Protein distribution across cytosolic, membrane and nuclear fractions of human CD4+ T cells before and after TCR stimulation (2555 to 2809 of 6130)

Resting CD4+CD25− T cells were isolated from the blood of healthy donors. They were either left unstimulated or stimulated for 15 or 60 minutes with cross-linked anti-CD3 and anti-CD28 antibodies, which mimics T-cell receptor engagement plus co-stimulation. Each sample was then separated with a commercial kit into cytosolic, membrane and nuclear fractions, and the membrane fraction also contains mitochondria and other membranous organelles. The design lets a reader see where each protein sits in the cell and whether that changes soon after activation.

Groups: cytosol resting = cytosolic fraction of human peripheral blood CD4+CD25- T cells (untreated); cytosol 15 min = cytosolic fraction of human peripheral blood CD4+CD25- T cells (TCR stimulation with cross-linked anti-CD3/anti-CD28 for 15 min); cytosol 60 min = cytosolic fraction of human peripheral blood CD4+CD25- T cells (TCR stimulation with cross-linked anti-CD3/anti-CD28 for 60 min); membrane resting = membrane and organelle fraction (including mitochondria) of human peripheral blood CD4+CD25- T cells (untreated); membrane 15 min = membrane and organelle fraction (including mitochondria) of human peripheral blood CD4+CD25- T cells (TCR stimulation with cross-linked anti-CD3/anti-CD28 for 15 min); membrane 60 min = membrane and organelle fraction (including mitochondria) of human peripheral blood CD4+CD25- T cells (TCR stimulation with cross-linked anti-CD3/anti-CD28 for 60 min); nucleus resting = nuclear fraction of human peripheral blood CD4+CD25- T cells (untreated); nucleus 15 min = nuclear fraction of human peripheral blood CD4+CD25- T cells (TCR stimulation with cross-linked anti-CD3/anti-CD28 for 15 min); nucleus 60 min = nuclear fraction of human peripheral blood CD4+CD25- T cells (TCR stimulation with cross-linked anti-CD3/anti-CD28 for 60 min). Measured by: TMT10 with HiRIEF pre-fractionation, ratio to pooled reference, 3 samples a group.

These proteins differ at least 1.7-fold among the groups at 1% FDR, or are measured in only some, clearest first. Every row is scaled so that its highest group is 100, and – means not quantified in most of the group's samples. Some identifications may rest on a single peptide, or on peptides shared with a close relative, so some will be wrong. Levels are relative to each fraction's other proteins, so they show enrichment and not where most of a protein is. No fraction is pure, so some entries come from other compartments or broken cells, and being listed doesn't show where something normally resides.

symbol,accession,name,cytosol resting,cytosol 15 min,cytosol 60 min,membrane resting,membrane 15 min,membrane 60 min,nucleus resting,nucleus 15 min,nucleus 60 min
EML3,Q32P44,Echinoderm microtubule-associated protein-like 3,100,94,100,31,29,26,44,41,52
GHITM,Q9H3K2,Growth hormone-inducible transmembrane protein,15,15,20,100,85,95,43,41,39
NMT1,P30419,Glycylpeptide N-tetradecanoyltransferase 1,100,98,96,37,35,31,35,33,41
SORL1,Q92673,Sortilin-related receptor,30,29,31,96,91,100,56,57,51
INPPL1,O15357,"Phosphatidylinositol 3,4,5-trisphosphate 5-phosphatase 2",93,100,96,41,40,37,30,31,32
DTNBP1,Q96EV8,Dysbindin,97,96,100,49,44,42,29,32,30
UBA5,Q9GZZ9,Ubiquitin-like modifier-activating enzyme 5,93,100,86,24,23,20,23,20,23
ENSP00000433967.1,ENSP00000433967.1,,22,20,21,97,89,100,44,40,39
RAB20,Q9NX57,Ras-related protein Rab-20,24,26,27,86,89,100,38,39,29
TBRG4,Q969Z0,FAST kinase domain-containing protein 4,23,24,22,88,89,100,46,50,40
EEF1E1,O43324,Eukaryotic translation elongation factor 1 epsilon-1,93,94,100,33,34,31,31,29,31
LEMD3,Q9Y2U8,Inner nuclear membrane protein Man1,29,28,26,98,91,100,65,60,58
DPF2,Q92785,Zinc finger protein ubi-d4,25,24,25,70,73,81,90,99,100
WDR37,Q9Y2I8,WD repeat-containing protein 37,97,100,96,37,38,34,33,32,39
EIF2S1,P05198,Eukaryotic translation initiation factor 2 subunit 1,100,97,94,35,35,29,43,38,51
PPP3CB,P16298,Serine/threonine-protein phosphatase 2B catalytic subunit beta isoform,80,89,100,31,32,27,21,23,17
PRKDC,P78527,DNA-dependent protein kinase catalytic subunit,23,22,22,46,47,50,89,74,100
ATP7A,ENSP00000343026.5,ATPase copper transporting alpha,31,23,24,97,86,100,62,62,59
SPIN3,Q5JUX0,Spindlin-3,21,21,23,39,40,47,84,93,100
ATP13A1,Q9HD20,Endoplasmic reticulum transmembrane helix translocase,25,26,24,97,91,100,41,45,34
COPZ1,P61923,Coatomer subunit zeta-1,93,100,93,49,46,45,28,27,25
GPN2,Q9H9Y4,GPN-loop GTPase 2,93,100,92,28,30,25,17,20,23
MRPL17,Q9NRX2,Large ribosomal subunit protein bL17m,25,22,26,88,91,100,64,62,55
ALG2,Q9H553,"Alpha-1,3/1,6-mannosyltransferase ALG2",21,21,22,98,86,100,39,42,29
CSDE1,O75534,Cold shock domain-containing protein E1,100,93,99,36,36,34,27,30,35
EIF5B,O60841,Eukaryotic translation initiation factor 5B,95,100,98,40,39,35,33,30,34
PREB,Q9HCU5,Guanine nucleotide-exchange factor SEC12,22,25,27,85,82,100,48,49,43
DHRS4,Q9BTZ2,Dehydrogenase/reductase SDR family member 4,28,30,30,93,92,100,53,55,55
ADI1,Q9BV57,Acireductone dioxygenase,93,100,95,31,40,31,18,22,17
CCZ1B,P86790,Vacuolar fusion protein CCZ1 homolog B,100,97,99,36,35,33,30,30,31
METTL15,A6NJ78,12S rRNA N(4)-cytidine methyltransferase METTL15,14,12,10,61,58,63,92,100,94
MAPRE1,Q15691,Microtubule-associated protein RP/EB family member 1,95,100,96,31,32,27,25,26,32
LETMD1,ENSP00000446862.1,LETM1 domain containing 1,25,27,29,90,86,100,87,74,82
MOCS2,ENSP00000435326.1,molybdenum cofactor synthesis 2,100,92,93,31,32,28,19,15,16
WASHC2A,Q641Q2,WASH complex subunit 2A,97,100,94,56,54,52,26,27,28
PARK7,Q99497,Parkinson disease protein 7,99,100,99,38,39,34,31,29,34
RPS19,P39019,Small ribosomal subunit protein eS19,100,98,99,36,36,31,46,42,56
THUMPD1,Q9NXG2,THUMP domain-containing protein 1,100,97,95,64,66,71,32,34,31
ARPC5,O15511,Actin-related protein 2/3 complex subunit 5,98,100,97,28,30,25,32,32,43
RNF168,Q8IYW5,E3 ubiquitin-protein ligase RNF168,18,12,17,18,19,21,100,78,84
RANBP3,Q9H6Z4,Ran-binding protein 3,100,99,96,86,88,93,33,39,24
PRR14,Q9BWN1,Proline-rich protein 14,15,19,16,18,21,25,70,100,92
SNF8,Q96H20,Vacuolar-sorting protein SNF8,92,100,98,34,34,32,26,25,25
NUDCD2,Q8WVJ2,NudC domain-containing protein 2,97,100,91,19,18,14,17,25,29
IRF2,P14316,Interferon regulatory factor 2,21,18,21,36,35,39,76,83,100
ACTR3,P61158,Actin-related protein 3,100,100,96,30,28,25,32,33,42
RPS8,P62241,Small ribosomal subunit protein eS8,97,100,100,34,33,30,29,28,37
WDR76,ENSP00000370645.2,WD repeat domain 76,30,30,31,21,24,21,73,78,100
GPR108,Q9NPR9,Protein GPR108,16,12,20,87,85,100,41,37,23
ATP5MG,O75964,"ATP synthase F(0) complex subunit g, mitochondrial",19,18,22,96,83,100,34,37,30
ARID1B,Q8NFD5,AT-rich interactive domain-containing protein 1B,23,26,23,58,56,62,76,88,100
RPS10,ENSP00000347271.6,ribosomal protein S10,98,100,92,34,32,30,34,35,44
PLEKHA1,Q9HB21,Pleckstrin homology domain-containing family A member 1,97,95,100,32,31,29,32,29,32
PPOX,P50336,Protoporphyrinogen oxidase,29,30,30,98,89,100,47,56,53
UTP6,Q9NYH9,U3 small nucleolar RNA-associated protein 6 homolog,27,24,27,32,33,31,95,91,100
ANKFY1,Q9P2R3,Rabankyrin-5,97,100,97,36,35,32,29,29,30
HN1L,ENSP00000372157.4,hematological and neurological expressed 1-like,96,100,97,31,30,25,26,25,36
COX11,Q9Y6N1,"Cytochrome c oxidase assembly protein COX11, mitochondrial",24,18,18,100,78,90,30,36,17
SCAMP3,O14828,Secretory carrier-associated membrane protein 3,28,28,28,89,87,100,45,45,42
ACTN1,P12814,Alpha-actinin-1,91,100,95,33,35,31,21,21,22
ENSP00000477208.1,ENSP00000477208.1,,18,20,20,34,38,39,91,74,100
SELENOS,Q9BQE4,Selenoprotein S,14,14,14,83,75,100,43,41,28
MRPL15,Q9P015,Large ribosomal subunit protein uL15m,24,25,25,97,79,100,52,54,48
RUVBL1,Q9Y265,RuvB-like 1,41,41,40,25,24,23,81,78,100
PML,P29590,Protein PML,14,11,14,21,22,23,70,44,100
SOS1,ENSP00000378479.2,SOS Ras/Rac guanine nucleotide exchange factor 1,100,91,92,42,39,36,20,31,33
TECPR1,Q7Z6L1,Tectonin beta-propeller repeat-containing protein 1,100,99,99,34,32,29,27,31,38
CTPS2,Q9NRF8,CTP synthase 2,96,100,94,32,29,27,30,24,34
TRAPPC3,O43617,Trafficking protein particle complex subunit 3,99,100,100,37,36,32,27,26,33
SPCS2,Q15005,Signal peptidase complex subunit 2,17,23,22,83,86,100,36,37,28
TTC1,Q99614,Tetratricopeptide repeat protein 1,99,95,100,58,53,47,28,28,29
NARS1,O43776,"Asparagine--tRNA ligase, cytoplasmic",99,100,96,32,32,28,28,28,33
NUDCD3,Q8IVD9,NudC domain-containing protein 3,95,100,92,39,38,36,31,31,32
IPO13,O94829,Importin-13,100,96,98,34,31,29,24,26,30
SFMBT1,Q9UHJ3,Scm-like with four MBT domains protein 1,17,23,20,24,29,30,80,66,100
DNAJC19,Q96DA6,Mitochondrial import inner membrane translocase subunit TIM14,29,31,28,91,85,100,50,56,52
WASHC4,Q2M389,WASH complex subunit 4,98,100,96,48,46,47,31,31,33
NPLOC4,Q8TAT6,Nuclear protein localization protein 4 homolog,99,98,100,48,47,45,30,31,30
E4F1,ENSP00000457672.1,E4F transcription factor 1,19,17,21,23,24,23,85,90,100
TMOD2,Q9NZR1,Tropomodulin-2,39,40,40,24,27,22,99,78,100
UPP1,Q16831,Uridine phosphorylase 1,99,100,97,33,31,28,27,30,35
ACBD6,Q9BR61,Acyl-CoA-binding domain-containing protein 6,92,99,100,32,30,27,31,24,28
EARS2,ENSP00000457107.1,"glutamyl-tRNA synthetase 2, mitochondrial",21,16,21,85,80,100,38,45,31
DNPH1,O43598,5-hydroxymethyl-dUMP N-hydrolase,99,100,99,28,27,21,23,23,24
PRKAA1,Q13131,5'-AMP-activated protein kinase catalytic subunit alpha-1,96,100,97,44,42,38,32,33,35
THYN1,Q9P016,Thymocyte nuclear protein 1,25,25,24,33,34,35,85,87,100
AMPD3,Q01432,AMP deaminase 3,93,100,99,36,36,28,30,30,39
VPS35L,Q7Z3J2,VPS35 endosomal protein-sorting factor-like,94,100,94,38,38,34,28,26,29
YWHAE,P62258,14-3-3 protein epsilon,100,98,94,36,38,33,29,30,40
MRPL53,Q96EL3,Large ribosomal subunit protein mL53,23,30,22,95,93,100,68,54,57
MBLAC2,Q68D91,Acyl-coenzyme A thioesterase MBLAC2,16,20,23,90,84,100,35,38,31
MIF,P14174,Macrophage migration inhibitory factor,95,100,85,27,28,20,21,16,25
GTF2I,P78347,General transcription factor II-I,27,26,26,50,48,54,83,84,100
UBE2V1,Q13404,Ubiquitin-conjugating enzyme E2 variant 1,95,97,100,33,32,26,49,38,50
HNRNPM,ENSP00000470635.1,heterogeneous nuclear ribonucleoprotein M,16,19,15,24,25,26,86,82,100
MYL6,P60660,Myosin light polypeptide 6,98,98,100,33,33,30,27,27,28
POLR2H,ENSP00000409065.1,polymerase (RNA) II subunit H,22,27,29,23,22,22,80,73,100
UXT,Q9UBK9,Protein UXT,100,98,96,39,41,39,29,33,32
C16orf58,ENSP00000456775.1,chromosome 16 open reading frame 58,19,18,20,86,85,100,32,42,31
FDXR,ENSP00000462183.1,ferredoxin reductase,27,25,27,91,91,100,49,48,46
VTI1B,Q9UEU0,Vesicle transport through interaction with t-SNAREs homolog 1B,24,23,23,89,81,100,56,54,59
MICALL1,Q8N3F8,MICAL-like protein 1,89,100,96,39,36,36,27,26,31
UBR1,Q8IWV7,E3 ubiquitin-protein ligase UBR1,94,100,98,46,48,45,33,35,38
ITGAL,P20701,Integrin alpha-L,30,32,32,96,90,100,47,50,43
RASGRF2,O14827,Ras-specific guanine nucleotide-releasing factor 2,98,99,100,31,32,27,30,31,30
POR,P16435,NADPH--cytochrome P450 reductase,24,22,25,93,90,100,51,51,47
FYN,P06241,Tyrosine-protein kinase Fyn,25,25,26,93,95,100,50,43,42
P2RY8,Q86VZ1,S-geranylgeranyl-glutathione receptor P2RY8,27,21,21,100,81,89,61,49,58
DIABLO,ENSP00000267169.6,diablo IAP-binding mitochondrial protein,30,27,29,100,95,98,49,49,46
UQCRC2,P22695,"Cytochrome b-c1 complex subunit 2, mitochondrial",30,31,29,99,90,100,43,45,34
POF1B,Q8WVV4,Protein POF1B,6,5,6,7,4,5,30,15,100
ISCU,Q9H1K1,Iron-sulfur cluster assembly enzyme ISCU,26,25,25,92,92,100,39,42,31
ERP29,P30040,Endoplasmic reticulum resident protein 29,26,26,24,87,84,100,33,32,24
DNAJC9,Q8WXX5,DnaJ homolog subfamily C member 9,99,100,98,49,50,49,33,35,33
PBXIP1,Q96AQ6,Pre-B-cell leukemia transcription factor-interacting protein 1,25,26,25,90,93,100,50,52,41
NMT2,O60551,Glycylpeptide N-tetradecanoyltransferase 2,96,100,96,34,32,29,35,34,37
MGST3,O14880,"Glutathione S-transferase 3, mitochondrial",20,24,26,95,84,100,53,56,52
INPP5B,P32019,"Type II inositol 1,4,5-trisphosphate 5-phosphatase",87,91,100,33,34,30,20,23,21
MXRA7,P84157,Matrix-remodeling-associated protein 7,22,26,21,95,97,100,30,37,16
SLC4A7,Q9Y6M7,Sodium bicarbonate cotransporter 3,29,28,29,88,88,100,54,57,55
RIOX2,Q8IUF8,Ribosomal oxygenase 2,26,25,27,47,46,49,76,77,100
COX7A2,ENSP00000425951.1,cytochrome c oxidase subunit 7A2,16,16,18,100,84,99,48,48,31
HK1,ENSP00000353433.2,hexokinase 1,31,32,33,95,91,100,59,57,57
TRIM25,Q14258,E3 ubiquitin/ISG15 ligase TRIM25,100,100,100,39,38,34,34,33,41
RAP1B,ENSP00000444467.1,"RAP1B, member of RAS oncogene family",20,19,19,100,88,78,23,27,19
DNAJC5,Q9H3Z4,DnaJ homolog subfamily C member 5,23,23,26,100,77,95,32,36,24
DCAF13,Q9NV06,DDB1- and CUL4-associated factor 13,27,27,25,19,21,18,82,70,100
RBBP9,O75884,Serine hydrolase RBBP9,88,100,96,22,19,16,17,13,23
GET4,Q7L5D6,Golgi to ER traffic protein 4 homolog,91,95,100,39,39,34,29,29,30
HMCES,Q96FZ2,Abasic site processing protein HMCES,97,100,99,57,57,58,32,33,30
DRG1,Q9Y295,Developmentally-regulated GTP-binding protein 1,97,100,97,36,35,32,33,35,49
RPS2,P15880,Small ribosomal subunit protein uS5,95,100,98,36,35,32,34,32,38
OTUD6B,Q8N6M0,Deubiquitinase OTUD6B,98,97,100,33,31,31,31,25,25
CARM1,Q86X55,Histone-arginine methyltransferase CARM1,99,100,99,43,41,40,30,29,33
RRAS,P10301,Ras-related protein R-Ras,28,31,37,96,88,100,46,41,29
NECAP1,Q8NC96,Adaptin ear-binding coat-associated protein 1,97,100,99,38,34,30,22,30,34
S100A10,P60903,Protein S100-A10,100,99,98,52,48,44,30,27,27
SIGIRR,Q6IA17,Single Ig IL-1-related receptor,25,25,24,92,85,100,41,50,45
WDR46,O15213,WD repeat-containing protein 46,20,19,21,19,18,18,62,73,100
ELP3,Q9H9T3,Elongator complex protein 3,96,98,100,36,34,32,34,31,39
ACSS2,Q9NR19,"Acetyl-coenzyme A synthetase, cytoplasmic",100,98,95,28,25,18,25,24,35
EPB41,P11171,Protein 4.1,28,30,32,98,87,100,66,62,57
BLMH,Q13867,Bleomycin hydrolase,98,100,99,33,33,26,25,26,37
MRPS23,Q9Y3D9,Small ribosomal subunit protein mS23,26,25,22,87,83,100,44,48,44
STK38,Q15208,Serine/threonine-protein kinase 38,98,98,100,41,41,37,33,31,36
PIEZO1,Q92508,Piezo-type mechanosensitive ion channel component 1,21,24,25,91,88,100,55,55,53
PINX1,Q96BK5,PIN2/TERF1-interacting telomerase inhibitor 1,21,20,19,22,22,22,74,63,100
GRIPAP1,Q4V328,GRIP1-associated protein 1,96,100,97,45,42,39,28,31,36
TARS3,A2RTX5,"Threonine--tRNA ligase 2, cytoplasmic",100,95,99,32,33,29,32,29,32
QARS1,P47897,Glutamine--tRNA ligase,96,100,95,36,34,34,31,31,38
NBEAL2,Q6ZNJ1,Neurobeachin-like protein 2,95,100,94,35,33,29,34,28,37
RPL24,ENSP00000420380.1,ribosomal protein L24,100,96,97,38,38,36,37,32,34
MYO1D,ENSP00000464741.1,myosin ID,23,23,23,31,31,30,100,65,92
NOMO2,Q5JPE7,BOS complex subunit NOMO2,18,19,18,89,93,100,38,39,24
FAM76A,Q8TAV0,Protein FAM76A,27,24,27,41,44,48,97,85,100
PPCDC,Q96CD2,Phosphopantothenoylcysteine decarboxylase,96,99,100,27,34,23,22,22,26
CCT7,Q99832,T-complex protein 1 subunit eta,97,98,100,42,41,36,35,33,41
SP2,Q02086,Transcription factor Sp2,23,24,23,31,31,33,96,97,100
RCHY1,Q96PM5,RING finger and CHY zinc finger domain-containing protein 1,94,100,90,37,35,34,21,24,24
KIN,O60870,DNA/RNA-binding protein KIN17,28,28,25,29,30,30,83,73,100
PITPNC1,ENSP00000299954.10,"phosphatidylinositol transfer protein, cytoplasmic 1",100,100,92,65,55,52,26,33,22
WRAP53,Q9BUR4,Telomerase Cajal body protein 1,19,20,21,31,33,33,82,65,100
NASP,P49321,Nuclear autoantigenic sperm protein,100,98,94,46,50,50,30,30,32
STAT3,P40763,Signal transducer and activator of transcription 3,89,87,100,31,27,27,16,16,16
TRBV11-3,A0A5A6,T cell receptor beta variable 11-3,26,25,27,94,97,100,54,56,50
TMEM11,P17152,"Transmembrane protein 11, mitochondrial",18,13,15,93,87,100,64,72,63
GTF3C5,Q9Y5Q8,General transcription factor 3C polypeptide 5,31,32,32,28,27,27,87,72,100
PDIA3,ENSP00000389906.1,protein disulfide isomerase family A member 3,30,34,29,92,90,100,36,35,29
PPIB,P23284,Peptidyl-prolyl cis-trans isomerase B,30,29,29,97,95,100,78,82,85
GTF2H2,Q13888,General transcription factor IIH subunit 2,24,23,25,39,35,39,70,76,100
ISG20L2,Q9H9L3,Interferon-stimulated 20 kDa exonuclease-like 2,20,21,22,39,35,43,81,76,100
GLRX3,O76003,Glutaredoxin-3,97,100,99,36,36,31,28,28,37
UAP1,Q16222,UDP-N-acetylhexosamine pyrophosphorylase,95,100,90,25,26,23,19,24,21
ATG5,Q9H1Y0,Autophagy protein 5,98,100,99,38,38,33,24,24,31
PPP2R5D,Q14738,Serine/threonine-protein phosphatase 2A 56 kDa regulatory subunit delta isoform,97,100,96,35,35,31,37,34,41
PRDX5,P30044,"Peroxiredoxin-5, mitochondrial",74,76,73,98,94,100,37,38,27
UFM1,ENSP00000402378.1,ubiquitin-fold modifier 1,99,100,97,49,45,43,30,22,25
VTA1,ENSP00000481525.1,vesicle trafficking 1,96,95,100,31,29,27,24,26,31
NFYA,P23511,Nuclear transcription factor Y subunit alpha,24,22,19,31,33,33,98,81,100
MRPL45,Q9BRJ2,Large ribosomal subunit protein mL45,23,24,26,100,99,97,46,50,40
NUP153,P49790,Nuclear pore complex protein Nup153,19,19,18,33,32,37,100,80,92
DDX28,Q9NUL7,Probable ATP-dependent RNA helicase DDX28,19,20,22,81,87,100,65,63,62
EIF4H,Q15056,Eukaryotic translation initiation factor 4H,98,95,100,37,37,33,30,26,32
ZNF654,Q8IZM8,Zinc finger protein 654,22,20,19,47,46,51,82,74,100
ESYT2,ENSP00000275418.7,extended synaptotagmin 2,28,29,28,88,90,100,61,58,54
CLPB,Q9H078,Mitochondrial disaggregase,24,27,25,100,98,98,52,52,48
PPP1R11,O60927,E3 ubiquitin-protein ligase PPP1R11,100,96,92,36,33,34,34,26,28
OXSM,Q9NWU1,"3-oxoacyl-[acyl-carrier-protein] synthase, mitochondrial",24,24,27,100,82,100,42,38,21
GRB2,P62993,Growth factor receptor-bound protein 2,97,100,100,43,43,40,31,30,38
SCML4,Q8N228,Sex comb on midleg-like protein 4,27,26,27,26,26,28,85,88,100
PPM1F,P49593,Protein phosphatase 1F,100,98,93,31,28,27,26,24,35
STAM,Q92783,Signal transducing adapter molecule 1,92,94,100,29,27,25,23,23,26
LYRM9,A8MSI8,LYR motif-containing protein 9,13,13,14,95,100,100,38,41,27
SLC25A19,Q9HC21,Mitochondrial thiamine pyrophosphate carrier,20,15,17,89,93,100,50,52,45
TYMP,P19971,Thymidine phosphorylase,96,100,96,31,32,28,31,35,45
LCMT1,Q9UIC8,Leucine carboxyl methyltransferase 1,91,100,96,31,36,29,24,24,26
EIF4EBP3,O60516,Eukaryotic translation initiation factor 4E-binding protein 3,91,100,86,28,24,23,23,22,22
RDH14,Q9HBH5,Retinol dehydrogenase 14,22,23,25,94,90,100,49,47,40
DYNLRB1,Q9NP97,Dynein light chain roadblock-type 1,97,100,95,26,24,23,21,21,23
SERINC1,Q9NRX5,Serine incorporator 1,24,24,24,95,90,100,45,47,38
FAM234A,Q9H0X4,Protein FAM234A,20,21,25,96,90,100,82,76,64
EMC4,ENSP00000473881.1,ER membrane protein complex subunit 4,17,17,20,85,91,100,36,38,25
SAMSN1,Q9NSI8,SAM domain-containing protein SAMSN-1,96,100,97,46,43,38,33,32,39
MYO1C,O00159,Unconventional myosin-Ic,25,25,26,22,25,22,71,55,100
CAB39L,ENSP00000416719.1,calcium binding protein 39 like,100,83,94,21,22,18,18,20,32
ISCA1,Q9BUE6,"Iron-sulfur cluster assembly 1 homolog, mitochondrial",16,20,19,100,92,96,32,35,21
NMNAT3,Q96T66,Nicotinamide/nicotinic acid mononucleotide adenylyltransferase 3,29,27,28,92,93,100,79,77,86
TWF1,Q12792,Twinfilin-1,95,91,100,28,26,19,35,43,66
GLUL,P15104,Glutamine synthetase,96,100,93,33,34,25,19,23,44
USP4,Q13107,Ubiquitin carboxyl-terminal hydrolase 4,97,100,100,34,36,32,28,30,32
CHID1,Q9BWS9,Chitinase domain-containing protein 1,26,26,28,78,79,80,91,77,100
FAM76B,ENSP00000441168.1,family with sequence similarity 76 member B,24,23,24,55,58,59,100,93,94
ARMC6,Q6NXE6,Armadillo repeat-containing protein 6,93,100,94,29,30,26,26,24,27
NDRG2,ENSP00000452216.1,NDRG family member 2,100,93,89,27,24,17,15,12,17
CDK13,Q14004,Cyclin-dependent kinase 13,28,29,30,90,79,93,97,81,100
MESD,Q14696,LRP chaperone MESD,27,27,27,87,88,100,37,34,27
TACC1,O75410,Transforming acidic coiled-coil-containing protein 1,33,32,31,94,85,100,47,48,42
MRPL20,Q9BYC9,Large ribosomal subunit protein bL20m,21,23,20,89,97,100,42,51,55
MAPDA,Q6DHV7,N6-Methyl-AMP deaminase,100,98,100,27,28,25,26,23,26
PRPF38B,Q5VTL8,Pre-mRNA-splicing factor 38B,20,21,24,62,56,64,87,96,100
NUBP1,P53384,Cytosolic Fe-S cluster assembly factor NUBP1,100,97,100,29,28,21,44,31,40
WNK1,Q9H4A3,Serine/threonine-protein kinase WNK1,95,100,98,37,35,31,28,28,28
DCTPP1,Q9H773,dCTP pyrophosphatase 1,100,92,93,33,33,27,34,34,34
AP4E1,Q9UPM8,AP-4 complex subunit epsilon-1,100,100,99,49,48,43,31,32,26
AFG1L,Q8WV93,AFG1-like ATPase,24,24,23,97,78,100,35,39,34
GNB1,P62873,Guanine nucleotide-binding protein G(I)/G(S)/G(T) subunit beta-1,30,31,32,100,91,96,38,42,32
TSC22D1,Q15714,TSC22 domain family protein 1,95,100,90,31,30,25,25,21,29
TFPT,P0C1Z6,TCF3 fusion partner,14,14,19,24,21,21,96,90,100
PYM1,Q9BRP8,Partner of Y14 and mago,95,100,95,34,32,29,26,22,25
PLOD3,O60568,Multifunctional procollagen lysine hydroxylase and glycosyltransferase LH3,28,27,27,92,93,100,48,43,38
RPS21,ENSP00000388332.2,ribosomal protein S21,100,99,100,39,41,36,34,31,36
UBE3A,ENSP00000481796.1,ubiquitin protein ligase E3A,98,100,96,50,49,48,31,29,27
ATG3,Q9NT62,Ubiquitin-like-conjugating enzyme ATG3,92,88,100,34,31,28,34,33,40
SLC17A5,Q9NRA2,Sialin,19,21,21,79,71,100,37,39,34
ERN1,O75460,Serine/threonine-protein kinase/endoribonuclease IRE1,23,22,24,92,87,100,53,49,43
DHODH,Q02127,"Dihydroorotate dehydrogenase (quinone), mitochondrial",24,24,24,100,94,96,41,43,34
UBR7,Q8N806,Putative E3 ubiquitin-protein ligase UBR7,94,99,100,49,50,48,27,31,28
PPP3CA,Q08209,Protein phosphatase 3 catalytic subunit alpha,86,84,100,30,28,26,26,25,25
COX7A2L,O14548,"Cytochrome c oxidase subunit 7A2-like, mitochondrial",21,21,23,87,79,100,29,35,26
NUDT18,Q6ZVK8,8-oxo-dGDP phosphatase NUDT18,100,95,92,35,37,29,25,25,25
CCDC88B,A6NC98,Coiled-coil domain-containing protein 88B,100,99,100,44,43,39,34,33,33
HMGN5,P82970,High mobility group nucleosome-binding domain-containing protein 5,26,27,25,23,25,25,85,90,100
PON2,ENSP00000488378.1,paraoxonase 2,20,21,19,99,86,100,51,67,84
MCRIP1,ENSP00000459769.1,MAPK regulated corepressor interacting protein 1,90,83,100,38,31,35,22,20,25
MEMO1,Q9Y316,Protein MEMO1,93,96,100,45,45,38,29,32,31
UBE2Z,Q9H832,Ubiquitin-conjugating enzyme E2 Z,98,100,98,30,30,26,18,20,18
MTHFD1,ENSP00000216605.8,"methylenetetrahydrofolate dehydrogenase, cyclohydrolase and formyltetrahydrofolate synthetase 1",99,100,99,34,34,30,31,30,35
DOP1B,Q9Y3R5,Protein DOP1B,100,98,95,32,29,26,25,28,29
LCLAT1,Q6UWP7,Lysocardiolipin acyltransferase 1,26,27,24,96,94,100,50,55,45
NFKBIA,ENSP00000451257.1,NFKB inhibitor alpha,100,95,86,33,28,23,26,22,28
EGLN1,Q9GZT9,Egl nine homolog 1,90,94,100,43,39,38,30,31,37
ATP6V1B2,P21281,"V-type proton ATPase subunit B, brain isoform",87,85,100,35,31,27,27,26,33
HMGCL,P35914,"Hydroxymethylglutaryl-CoA lyase, mitochondrial",22,24,23,95,91,100,37,38,34
SUPT4H1,P63272,Transcription elongation factor SPT4,30,30,26,28,32,32,98,77,100
GDPGP1,Q6ZNW5,GDP-D-glucose phosphorylase 1,96,87,100,26,26,19,16,14,11